## Atrial lipidome of female and male FVB/N mice with cardiac-specific increased or decreased PI3K activity

Atria were collected from mice about 20 weeks old that carry a cardiac-specific transgene for either a constitutively active or a dominant-negative form of class IA phosphoinositide 3-kinase (PI3K), in one or two copies, alongside non-transgenic littermates of both sexes. Raising PI3K activity in heart muscle causes physiological, athlete-like cardiac growth. Lowering it gives smaller hearts that are prone to dysfunction, fibrosis, arrhythmia, and atrial enlargement with thrombi. Lipids were measured by targeted LC-MS/MS.

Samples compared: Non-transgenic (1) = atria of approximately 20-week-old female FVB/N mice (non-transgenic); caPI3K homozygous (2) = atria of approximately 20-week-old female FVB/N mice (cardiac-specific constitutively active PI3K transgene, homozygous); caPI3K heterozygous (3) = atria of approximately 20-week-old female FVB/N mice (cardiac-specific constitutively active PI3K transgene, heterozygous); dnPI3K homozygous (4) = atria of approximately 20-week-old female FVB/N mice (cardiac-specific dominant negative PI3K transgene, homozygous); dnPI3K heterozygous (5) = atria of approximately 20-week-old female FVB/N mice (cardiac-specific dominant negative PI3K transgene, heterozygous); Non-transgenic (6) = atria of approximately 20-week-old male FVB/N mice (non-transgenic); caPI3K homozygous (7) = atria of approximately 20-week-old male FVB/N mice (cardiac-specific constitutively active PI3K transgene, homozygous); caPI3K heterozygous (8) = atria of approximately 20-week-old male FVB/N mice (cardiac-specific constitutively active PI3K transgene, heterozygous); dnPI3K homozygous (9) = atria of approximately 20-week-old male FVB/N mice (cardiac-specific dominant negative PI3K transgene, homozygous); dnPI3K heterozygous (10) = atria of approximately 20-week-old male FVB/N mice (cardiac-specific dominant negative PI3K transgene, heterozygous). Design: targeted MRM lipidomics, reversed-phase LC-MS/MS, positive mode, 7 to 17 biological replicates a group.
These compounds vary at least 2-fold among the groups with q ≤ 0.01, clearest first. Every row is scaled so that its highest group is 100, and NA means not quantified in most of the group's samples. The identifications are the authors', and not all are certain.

metabolite,Non-transgenic (1),caPI3K homozygous (2),caPI3K heterozygous (3),dnPI3K homozygous (4),dnPI3K heterozygous (5),Non-transgenic (6),caPI3K homozygous (7),caPI3K heterozygous (8),dnPI3K homozygous (9),dnPI3K heterozygous (10)
LPC 20:0,23,26,24,22,23,88,100,93,89,83
PE P-20:0/20:4,54,51,51,100,74,34,36,36,67,51
PE O-16:0/22:6,100,91,100,35,45,96,88,90,34,39
PC 38:4,51,49,53,100,80,37,37,38,75,58
GM3 18:2;O2/24:1,36,25,34,92,100,23,21,19,93,87
PC 17:0_22:6,77,74,85,38,48,93,100,98,52,63
PI 18:0_22:6,82,85,80,40,55,92,100,97,44,56
PE P-18:0/22:4,56,54,60,100,78,40,41,44,65,53
PE P-18:0/20:4,59,51,53,100,83,44,43,46,79,62
PC 18:0_22:6,92,91,100,44,55,99,88,94,45,63
PE 18:0_22:4,61,60,61,100,80,46,44,44,63,54
PC 42:7,57,56,61,38,40,100,90,95,65,72
PE P-16:0/22:4,69,68,71,100,86,44,46,43,67,51
PC 18:0_22:4,69,61,67,100,88,50,50,50,70,64
PE O-18:1/22:6,99,91,100,38,44,93,91,87,41,42
PC P-18:0/20:4,56,53,56,100,75,45,46,51,85,64
PE O-18:0/22:6,92,87,86,44,49,100,92,90,46,49
PE P-20:1/20:4,53,59,63,100,76,37,36,32,77,50
PC 38:7,72,64,80,32,42,100,95,87,55,65
GM3 18:1;O2/24:1,62,43,67,100,97,37,30,51,92,85
PS 36:1,53,57,60,100,74,47,48,47,84,68
PC P-16:0/20:4,70,67,68,100,81,45,46,46,72,60
PI 38:6,81,76,91,41,47,88,100,78,39,55
PC 44:12,95,85,87,34,49,85,87,100,40,51
PC 16:0_22:6,96,92,98,47,60,100,93,93,52,70
LPC 19:0,46,59,52,34,43,82,96,100,70,78
LPC 22:6,96,86,100,44,60,100,91,98,60,76
PC 18:1_20:3,45,50,47,67,57,53,56,55,100,73
PI 39:6,70,59,82,37,37,85,100,87,45,46
PE 36:0,71,70,73,40,46,87,100,86,42,61
PE P-18:1/20:4,64,61,68,100,84,42,43,43,70,54
PE P-19:0/20:4,54,48,62,100,80,42,49,48,75,60
PE P-18:0/20:3,53,46,48,85,72,54,65,60,100,85
Ubiquinone,99,77,99,50,60,100,85,87,55,73
PC 15:0_22:6,82,73,89,45,59,95,100,88,64,74
GM3 18:1;O2/16:0,59,62,67,83,100,40,48,53,62,80
GM3 18:1;O2/24:0,62,52,62,95,100,38,34,46,77,94
PE P-17:0/20:4,62,63,65,100,82,47,50,52,86,64
DG 18:2_22:6,84,72,88,39,52,89,100,79,42,47
LPC 20:1,49,52,50,48,47,83,89,100,86,89
LPC O-16:0,51,63,60,29,36,81,100,78,42,61
PE 20:0_20:4,49,49,55,64,68,71,76,66,100,95
DG 18:0_20:4,66,56,62,100,86,49,42,50,90,78
CE 18:2,52,64,60,48,49,81,100,75,84,86
Hex2Cer 18:2;O2/24:1,40,43,17,60,100,16,27,40,69,63
DG 18:1_20:4,76,70,72,100,89,62,49,57,80,74
PC 18:1_18:1,49,62,59,96,93,50,60,51,100,66
PI 20:0_20:4,51,33,58,52,43,88,90,86,100,90
PC 16:1_22:6,80,90,92,46,59,96,100,90,69,68
LPC 22:6;O,72,76,70,37,51,87,100,89,63,77
HexCer 18:2;O2/22:0,40,59,30,95,85,40,59,30,60,100
SHexCer 18:1;O2/24:0,36,16,18,45,43,16,27,27,100,29
LPC 22:1,55,54,50,45,68,86,100,86,82,91
Hex2Cer 18:1;O2/18:0,82,52,55,77,55,56,18,58,100,56
TG 58:9,81,75,100,46,49,68,56,78,39,47
PC 14:0_22:6,100,86,93,50,70,91,97,85,61,73
DG 18:1_22:6,86,98,84,60,75,82,100,86,44,55
PC P-46:8,58,58,58,29,58,87,100,58,58,71
LPC 17:1,59,66,67,42,61,89,100,93,67,84
PC O-18:0/18:2,54,63,49,58,59,98,85,89,98,100
PC O-46:7,100,67,60,69,84,51,54,49,60,66
LPC 17:0,59,70,67,47,64,89,100,96,72,89
LPC 16:1,51,71,65,45,56,92,100,87,75,91
SM 34:3;O2,46,50,46,41,37,64,100,73,55,59
GM3 18:1;O2/18:0,70,59,70,73,100,48,51,55,70,70
HexCer 18:1;O2/20:0,46,58,51,86,58,55,63,62,100,78
CE 20:3,51,70,78,49,58,76,98,100,84,85
HexCer 18:1;O2/22:0,48,65,56,89,68,63,73,69,100,86
LPC P-16:0,58,81,74,47,60,84,100,97,61,70
LPC P-18:1,54,79,82,42,57,86,100,88,56,86
CAR 14:1,67,67,67,33,67,67,100,67,33,67
PE O-16:0/20:3,61,48,39,72,50,98,98,91,100,98
TG 58:8,100,91,99,53,64,75,56,84,42,57
PE O-16:0/18:2,64,46,58,47,52,66,100,62,77,69
LPE P-18:1,48,67,68,43,62,72,87,100,70,83
LPC O-18:1,60,72,72,39,50,78,100,76,63,76
FA 22:6,94,100,96,58,77,98,88,84,46,75
CE 20:4,52,65,61,48,62,73,100,67,78,74
LPC 14:0,60,72,58,46,60,75,100,80,54,72
LPC 15-MHDA,63,67,70,48,60,82,100,84,84,97
HexCer 18:1;O2/24:0,54,42,51,62,57,54,69,53,100,62
CAR 12:0,50,50,50,50,50,71,100,50,50,50
TG 52:5,61,57,70,49,57,68,68,97,60,100
CE 22:5,67,68,70,48,73,83,100,100,84,94
CE 20:2,62,67,77,61,59,61,100,78,49,67
CAR 20:3,50,75,75,50,75,75,100,75,75,75

In both sexes, dominant-negative PI3K atria show more GM3 d18:1/24:1 and d18:2/24:1 and more plasmalogen PE and PC carrying arachidonate (20:4) or adrenate (22:4). The same atria carry less docosahexaenoate (22:6)-containing PC, PE and PI. LPC 20:0 and LPC 20:1 are higher in males of every genotype, and because dominant-negative atria can be enlarged, fibrotic or contain thrombi, part of their profile may reflect altered tissue composition.